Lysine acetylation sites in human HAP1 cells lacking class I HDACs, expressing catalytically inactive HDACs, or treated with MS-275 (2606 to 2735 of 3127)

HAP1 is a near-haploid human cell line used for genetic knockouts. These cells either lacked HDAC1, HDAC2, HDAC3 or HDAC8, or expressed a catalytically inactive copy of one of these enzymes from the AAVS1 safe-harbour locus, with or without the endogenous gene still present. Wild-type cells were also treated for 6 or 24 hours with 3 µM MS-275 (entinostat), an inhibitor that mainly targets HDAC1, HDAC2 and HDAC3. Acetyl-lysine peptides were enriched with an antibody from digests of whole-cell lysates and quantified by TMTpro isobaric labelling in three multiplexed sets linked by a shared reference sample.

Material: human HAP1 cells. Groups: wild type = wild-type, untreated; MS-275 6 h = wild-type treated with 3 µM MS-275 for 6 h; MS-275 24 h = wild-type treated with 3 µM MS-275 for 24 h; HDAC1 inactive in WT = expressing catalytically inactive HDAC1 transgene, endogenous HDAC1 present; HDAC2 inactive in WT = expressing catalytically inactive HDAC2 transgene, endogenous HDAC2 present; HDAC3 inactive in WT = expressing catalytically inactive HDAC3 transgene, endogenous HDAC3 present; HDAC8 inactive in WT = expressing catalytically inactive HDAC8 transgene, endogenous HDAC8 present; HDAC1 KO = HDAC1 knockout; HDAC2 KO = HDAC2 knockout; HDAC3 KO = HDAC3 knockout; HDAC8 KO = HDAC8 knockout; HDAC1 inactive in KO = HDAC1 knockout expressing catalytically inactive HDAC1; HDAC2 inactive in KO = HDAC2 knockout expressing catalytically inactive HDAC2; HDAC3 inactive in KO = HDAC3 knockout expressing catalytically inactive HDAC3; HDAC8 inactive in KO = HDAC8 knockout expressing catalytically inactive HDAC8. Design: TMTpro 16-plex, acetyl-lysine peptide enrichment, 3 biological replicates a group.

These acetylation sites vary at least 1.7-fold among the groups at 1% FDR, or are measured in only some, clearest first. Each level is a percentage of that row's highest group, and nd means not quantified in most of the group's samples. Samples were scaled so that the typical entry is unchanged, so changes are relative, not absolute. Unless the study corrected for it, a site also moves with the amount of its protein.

gene_name,site,protein_id,description,wild type,MS-275 6 h,MS-275 24 h,HDAC1 inactive in WT,HDAC2 inactive in WT,HDAC3 inactive in WT,HDAC8 inactive in WT,HDAC1 KO,HDAC2 KO,HDAC3 KO,HDAC8 KO,HDAC1 inactive in KO,HDAC2 inactive in KO,HDAC3 inactive in KO,HDAC8 inactive in KO
NPAT,K252,Q14207,Protein NPAT,77,60,44,68,68,74,63,72,55,89,71,74,100,93,57
XRCC1,K169,P18887,DNA repair protein XRCC1,67,92,98,87,74,76,60,56,51,65,58,82,100,73,70
P4HB,K103,P07237,Protein disulfide-isomerase,67,70,66,56,63,67,78,91,88,100,78,70,63,84,73
FHIP2B,K682,Q86V87,FHF complex subunit HOOK-interacting protein 2B,76,60,65,74,80,72,72,61,50,93,68,71,72,100,70
PSIP1,K34,O75475,PC4 and SFRS1-interacting protein,62,59,59,72,66,73,59,62,65,60,55,100,68,64,69
PCNP,K13,Q8WW12,PEST proteolytic signal-containing nuclear protein,86,82,100,95,77,91,60,58,54,65,48,75,94,75,80
PTMA,K15,P06454,Prothymosin alpha,77,62,59,84,85,81,66,49,53,56,48,74,100,63,67
HMGCS1,K238,Q01581,"Hydroxymethylglutaryl-CoA synthase, cytoplasmic",97,80,100,68,68,80,81,66,48,60,69,59,55,63,60
LRPAP1,K339,P30533,Alpha-2-macroglobulin receptor-associated protein,78,82,75,67,67,55,77,100,100,77,82,85,68,65,85
GMNN,K17,O75496,Geminin,80,70,77,92,93,98,65,81,53,72,70,73,100,77,82
DNAJA1,K214,P31689,DnaJ homolog subfamily A member 1,84,99,100,74,78,75,87,90,76,65,81,58,77,56,74
ZBED1,K113,O96006,E3 SUMO-protein ligase ZBED1,90,75,52,100,99,88,78,85,71,73,75,94,99,85,94
PEX5,K456,P50542,Peroxisomal targeting signal 1 receptor,96,89,98,81,77,93,70,64,54,59,64,76,100,82,82
ZMYM2,K672,Q9UBW7,Zinc finger MYM-type protein 2,56,60,66,56,61,69,72,68,78,100,67,89,61,87,71
RBM34,K104,P42696,RNA-binding protein 34,69,70,100,76,67,84,61,57,48,77,54,77,48,78,68
MORF4L1,K148,Q9UBU8,Mortality factor 4-like protein 1,65,77,74,68,65,66,56,67,55,69,63,66,100,74,73
TOX4,K207,O94842,TOX high mobility group box family member 4,66,91,100,87,75,73,56,59,51,77,53,71,99,85,73
YBX1,K64,P67809,Y-box-binding protein 1,88,95,99,83,79,73,87,99,100,65,82,76,73,56,76
HADHA,K406,P40939,"Trifunctional enzyme subunit alpha, mitochondrial",70,64,79,77,63,86,73,58,58,72,65,54,70,100,55
ALKBH5,K321,Q6P6C2,RNA demethylase ALKBH5,62,62,100,82,77,68,57,57,50,47,56,79,95,54,66
KDM3B,K1757,Q7LBC6,Lysine-specific demethylase 3B,63,59,61,80,71,71,59,50,60,77,52,79,100,88,69
TCHH,K1375,Q07283,Trichohyalin,60,50,49,64,78,74,74,60,47,75,68,71,81,100,66
ANXA6,K607,P08133,Annexin A6,77,75,76,77,83,55,77,87,93,66,100,70,73,70,82
DOT1L,K1409,Q8TEK3,"Histone-lysine N-methyltransferase, H3 lysine-79 specific",72,81,55,68,69,86,59,61,57,90,66,61,87,100,71
CAP1,K282,Q01518,Adenylyl cyclase-associated protein 1,86,83,100,74,70,60,84,79,78,71,70,56,61,64,64
NSD1,K1480,Q96L73,"Histone-lysine N-methyltransferase, H3 lysine-36 specific",61,58,59,65,66,75,60,54,59,84,62,69,71,100,63
PGAM1,K176,P18669,Phosphoglycerate mutase 1,90,100,85,77,72,62,79,85,94,76,76,61,63,57,72
PTMA,K103,P06454,Prothymosin alpha,88,70,61,89,83,79,65,53,51,65,50,82,100,68,69
DUT,K251,P33316,"Deoxyuridine 5'-triphosphate nucleotidohydrolase, mitochondrial",70,59,58,85,77,57,53,51,53,52,56,73,100,60,57
SLC35B1,K39,P78383,Solute carrier family 35 member B1,77,78,71,64,73,57,81,100,94,82,99,80,74,79,90
EP300,K1020,Q09472,Histone acetyltransferase p300,58,52,45,70,73,61,61,57,51,68,62,71,100,77,84
PCF11,K377,O94913,Pre-mRNA cleavage complex 2 protein Pcf11,68,79,64,63,58,77,54,68,60,98,53,62,92,100,77
SINHCAF,K199,Q9NP50,SIN3-HDAC complex-associated factor,70,68,65,73,77,90,66,63,53,100,74,73,81,99,77
ZC3H7A,K469,Q8IWR0,Zinc finger CCCH domain-containing protein 7A,74,67,70,73,70,78,63,67,55,91,72,64,88,100,74
ANXA2,K204,P07355,Annexin A2,69,74,70,55,54,65,70,84,74,58,100,62,59,55,65
MLLT1,K469,Q03111,Protein ENL,53,79,100,80,64,67,57,53,56,65,52,80,95,82,72
PEG10,K311,Q86TG7,Retrotransposon-derived protein PEG10,100,88,99,66,71,91,66,100,60,49,86,65,85,62,71
SMARCA4,K455,P51532,SWI/SNF-related matrix-associated actin-dependent regulator of chromatin subfamily A member 4,68,57,56,67,64,70,55,52,49,80,58,71,100,85,67
FHL1,K157,Q13642,Four and a half LIM domains protein 1,67,62,77,92,100,64,94,56,80,63,67,96,67,66,57
HMGB2,K147,P26583,High mobility group protein B2,89,72,71,100,87,65,64,77,85,64,71,85,66,51,63
ARID1B,K1987,Q8NFD5,AT-rich interactive domain-containing protein 1B,68,57,51,81,74,81,73,57,63,99,73,78,86,100,74
CDK13,K485,Q14004,Cyclin-dependent kinase 13,65,58,61,68,63,78,62,54,45,83,55,68,79,100,69
CTDSPL2,K53,Q05D32,CTD small phosphatase-like protein 2,59,62,66,72,69,81,59,54,55,80,66,69,100,83,65
CETN2,K124,P41208,Centrin-2,71,64,58,67,61,74,50,81,52,82,73,74,89,94,100
NUFIP2,K109,Q7Z417,FMR1-interacting protein NUFIP2,85,76,72,59,65,78,57,60,51,93,66,55,69,100,69
RPL23A,K134,P62750,Large ribosomal subunit protein uL23,96,99,100,75,86,73,89,97,93,66,82,62,57,61,68
RSF1,K565,Q96T23,Remodeling and spacing factor 1,74,63,51,90,78,90,75,67,79,73,73,89,100,82,89
GPC1,K347,P35052,Glypican-1,88,83,79,87,73,67,97,95,86,67,89,91,100,54,89
CABIN1,K391,Q9Y6J0,Calcineurin-binding protein cabin-1,53,74,67,68,73,69,51,50,60,61,55,76,100,69,64
PES1,K115,O00541,Pescadillo homolog,79,81,74,61,58,66,72,98,91,100,85,61,57,96,83
DNAJB1,K240,P25685,DnaJ homolog subfamily B member 1,86,84,86,73,72,66,90,100,84,80,84,60,50,67,68
NARS2,K111,Q96I59,Asparaginyl-tRNA synthetase,63,73,95,93,77,67,48,67,56,63,50,69,96,100,77
KARS1,K36,Q15046,Lysine--tRNA ligase,86,86,80,75,64,91,54,67,50,94,65,54,83,100,82
GAPDH,K254,P04406,Glyceraldehyde-3-phosphate dehydrogenase,93,100,82,77,72,54,89,76,90,67,81,61,64,66,73
EXOSC2,K70,Q13868,Exosome complex component RRP4,97,100,80,85,74,59,88,71,80,52,77,82,61,60,69
ESD,K278,P10768,S-formylglutathione hydrolase,89,90,100,90,89,69,85,75,95,61,73,79,91,57,72
RPL4,K390,P36578,Large ribosomal subunit protein uL4,83,69,67,67,62,79,62,67,54,100,67,49,69,93,75
KIAA1143,K137,Q96AT1,Uncharacterized protein KIAA1143,75,60,53,89,76,55,52,51,43,48,48,67,100,54,62
RBM6,K600,P78332,RNA-binding protein 6,67,55,64,56,57,67,54,58,46,99,61,71,91,100,79
NSF,K728,P46459,Vesicle-fusing ATPase,68,69,65,64,65,55,76,82,100,58,80,63,60,51,66
ZRANB2,K43,O95218,Zinc finger Ran-binding domain-containing protein 2,76,77,64,84,80,88,60,57,54,73,60,76,100,87,68
GLYR1,K237,Q49A26,Cytokine-like nuclear factor N-PAC,64,80,82,77,65,87,58,57,56,87,58,71,100,98,72
CLASRP,K553,Q8N2M8,CLK4-associating serine/arginine rich protein,53,57,64,79,76,73,55,54,51,64,51,72,100,76,67
AKAP8,K396,O43823,A-kinase anchor protein 8,67,63,53,68,70,77,71,73,68,93,75,71,76,100,80
ZNF318,K845,Q5VUA4,Zinc finger protein 318,63,55,65,79,86,74,72,59,61,67,62,85,100,78,75
KMT2A,K2490,Q03164,Histone-lysine N-methyltransferase 2A,74,66,50,78,70,77,63,64,60,59,66,87,84,73,100
DHX16,K78,O60231,Pre-mRNA-splicing factor ATP-dependent RNA helicase DHX16,76,70,80,89,86,100,73,61,53,67,62,81,98,81,80
SMARCA1,K443,P28370,Probable global transcription activator SNF2L1,61,56,53,76,72,82,78,58,63,84,66,72,78,100,79
PALS1,K434,Q8N3R9,Protein PALS1,77,73,75,82,70,90,63,85,56,79,100,75,99,82,100
SPTAN1,K1546,Q13813,"Spectrin alpha chain, non-erythrocytic 1",81,97,88,75,70,56,69,93,100,64,76,77,73,56,65
MED12,K1761,Q93074,Mediator of RNA polymerase II transcription subunit 12,72,60,57,79,88,57,79,53,61,45,61,91,100,57,74
PPIE,K134,Q9UNP9,Peptidyl-prolyl cis-trans isomerase E,61,60,62,67,62,100,63,64,59,88,54,61,86,91,77
MECP2,K219,P51608,Methyl-CpG-binding protein 2,61,51,49,60,56,68,60,60,65,79,71,89,63,80,100
NIPBL,K775,Q6KC79,Nipped-B-like protein,65,77,47,69,67,73,54,60,49,66,58,65,88,100,69
MAML2,K204,Q8IZL2,Mastermind-like protein 2,62,52,57,63,67,65,64,50,42,67,60,55,78,100,71
ATP5IF1,K71,Q9UII2,"ATPase inhibitor, mitochondrial",76,74,74,68,72,54,73,81,100,56,78,76,71,52,75
MGA,K798,Q8IWI9,MAX gene-associated protein,74,63,66,75,77,100,63,53,46,75,60,77,90,82,69
CMTR1,K108,Q8N1G2,Cap-specific mRNA (nucleoside-2'-O-)-methyltransferase 1,67,66,63,76,75,66,62,49,55,47,51,66,100,55,63
SNUPN,K223,O95149,Snurportin-1,100,82,80,67,66,78,64,67,50,86,59,53,71,85,80
HNRNPR,K126,O43390,Heterogeneous nuclear ribonucleoprotein R,66,63,58,73,67,98,62,57,58,95,58,73,83,100,69
ALDH9A1,K49,P49189,4-trimethylaminobutyraldehyde dehydrogenase,75,82,75,79,86,55,85,70,100,51,74,76,70,55,60
ZNF207,K106,O43670,BUB3-interacting and GLEBS motif-containing protein ZNF207,73,93,66,72,68,73,51,59,50,80,49,66,100,89,72
DCAF1,K701,Q9Y4B6,DDB1- and CUL4-associated factor 1,72,74,55,81,71,92,52,59,56,62,56,69,100,65,72
RNF216,K425,Q9NWF9,E3 ubiquitin-protein ligase RNF216,59,71,85,85,93,79,60,61,59,52,50,75,100,60,71
NOC4L,K329,Q9BVI4,Nucleolar complex protein 4 homolog,72,80,75,64,69,81,75,100,99,93,86,70,55,88,72
MRGBP,K156,Q9NV56,MRG/MORF4L-binding protein,84,71,70,58,66,98,58,66,63,80,53,56,98,100,78
PGM3,K397,O95394,Phosphoacetylglucosamine mutase,73,81,100,78,86,69,84,71,91,76,80,71,65,51,76
TCF20,K602,Q9UGU0,Transcription factor 20,66,62,52,69,71,81,65,59,68,87,56,76,100,94,69
STK26,K139,Q9P289,Serine/threonine-protein kinase 26,80,74,100,70,62,76,68,65,67,80,60,64,55,79,67
ATP6V1C1,K21,P21283,V-type proton ATPase subunit C 1,84,79,75,65,65,55,97,79,100,63,85,73,67,61,65
RELA,K310,Q04206,Transcription factor p65,82,72,61,83,76,74,55,50,55,50,69,63,100,50,68
FKBP5,K441,Q13451,Peptidyl-prolyl cis-trans isomerase FKBP5,69,60,62,91,92,83,57,53,57,81,66,81,100,95,68
LIN54,K92,Q6MZP7,Protein lin-54 homolog,48,46,100,65,72,61,60,43,56,49,47,70,74,51,60
ARHGEF18,K1238,Q6ZSZ5,Rho guanine nucleotide exchange factor 18,91,97,100,93,83,97,69,75,57,98,63,69,93,91,80
DPPA4,K47,Q7L190,Developmental pluripotency-associated protein 4,58,55,44,71,65,65,61,55,70,77,83,67,100,69,60
ZFHX4,K3299,Q86UP3,Zinc finger homeobox protein 4,75,70,66,100,86,78,68,69,64,48,71,73,92,56,88
CAST,K43,P20810,Calpastatin,87,80,100,87,81,85,66,62,55,67,60,66,78,62,62
MSN,K262,P26038,Moesin,100,72,87,81,67,60,68,71,67,69,78,71,48,60,62
RPL31,K31,P62899,Large ribosomal subunit protein eL31,91,91,100,74,74,62,78,81,84,70,76,58,64,61,73
PRRC2A,K502,P48634,Protein PRRC2A,88,86,77,77,65,84,57,60,49,97,59,55,78,100,72
PRR12,K1198,Q9ULL5,Proline-rich protein 12,74,74,45,68,76,78,62,62,60,89,69,71,79,100,66
GET3,K267,O43681,ATPase GET3,73,73,77,78,73,66,100,65,75,53,65,75,67,59,63
AK6,K30,Q9Y3D8,Adenylate kinase isoenzyme 6,77,67,68,78,74,100,65,63,58,87,65,64,83,93,71
TLN1,K1068,Q9Y490,Talin-1,100,87,77,82,82,69,88,72,82,59,79,81,73,56,73
PDIA5,K235,Q14554,Protein disulfide-isomerase A5,73,77,69,71,75,58,76,71,82,60,74,100,81,62,64
CDK1,K6,P06493,Cyclin-dependent kinase 1,91,86,87,90,80,100,77,65,57,82,74,67,73,99,86
SPTBN1,K401,Q01082,"Spectrin beta chain, non-erythrocytic 1",85,88,91,74,79,73,82,92,100,55,76,83,92,60,93
RPL14,K177,P50914,Large ribosomal subunit protein eL14,92,80,87,67,70,78,72,70,53,88,70,52,61,100,78
MSN,K254,P26038,Moesin,90,95,100,86,79,83,75,86,82,78,94,77,56,67,73
BRPF3,K442,Q9ULD4,Bromodomain and PHD finger-containing protein 3,53,70,86,65,63,50,47,53,51,55,48,63,100,58,65
SUPT16H,K216,Q9Y5B9,FACT complex subunit SPT16,65,71,100,59,57,65,60,64,76,62,60,59,61,55,55
APIP,K90,Q96GX9,Methylthioribulose-1-phosphate dehydratase,74,74,100,90,84,84,61,56,62,71,51,74,91,69,64
PSAP,K414,P07602,Prosaposin,71,78,80,60,62,50,85,85,100,82,88,80,61,77,73
RRS1,K333,Q15050,Ribosome biogenesis regulatory protein homolog,64,56,67,56,57,81,49,60,47,81,63,60,73,100,61
UBN1,K956,Q9NPG3,Ubinuclein-1,65,53,49,80,73,62,67,51,55,52,63,76,100,68,77
ASH2L,K312,Q9UBL3,Set1/Ash2 histone methyltransferase complex subunit ASH2,72,96,91,88,78,84,61,58,56,65,52,76,100,76,67
RIF1,K315,Q5UIP0,Telomere-associated protein RIF1,56,66,56,72,68,83,64,67,60,89,59,73,72,100,68
MKI67,K3243,P46013,Proliferation marker protein Ki-67,62,57,100,79,63,82,54,53,46,52,53,65,78,71,70
SLC16A1,K216,P53985,Monocarboxylate transporter 1,85,88,100,57,62,60,76,83,81,78,77,77,56,73,72
MASTL,K266,Q96GX5,Serine/threonine-protein kinase greatwall,70,76,63,69,72,67,63,63,49,81,72,59,100,83,82
MLLT1,K252,Q03111,Protein ENL,69,69,82,95,84,70,67,61,55,50,64,100,99,68,79
CCT2,K250,P78371,T-complex protein 1 subunit beta,83,84,77,72,69,67,80,100,88,67,83,75,66,56,69
TPD52L2,K70,O43399,Tumor protein D54,99,97,77,73,65,62,83,75,97,77,100,65,53,55,70
WAPL,K763,Q7Z5K2,Wings apart-like protein homolog,69,56,57,68,71,84,62,57,57,90,59,72,83,100,76
PCK2,K234,Q16822,"Phosphoenolpyruvate carboxykinase [GTP], mitochondrial",59,56,66,64,61,86,63,60,52,93,64,58,68,100,60
CXXC1,K250,Q9P0U4,CXXC-type zinc finger protein 1,74,90,70,79,69,100,58,63,62,87,56,74,100,93,79
RGS10,K173,O43665,Regulator of G-protein signaling 10,78,77,85,100,90,79,59,65,56,66,67,69,81,65,69
GOT2,K59,P00505,"Aspartate aminotransferase, mitochondrial",82,90,82,77,70,63,83,92,100,56,75,86,78,66,70
KPNB1,K867,Q14974,Importin subunit beta-1,76,65,65,71,72,97,68,67,55,96,67,68,81,100,82
MRGBP,K185,Q9NV56,MRG/MORF4L-binding protein,71,73,65,79,75,100,56,61,62,91,62,73,96,96,63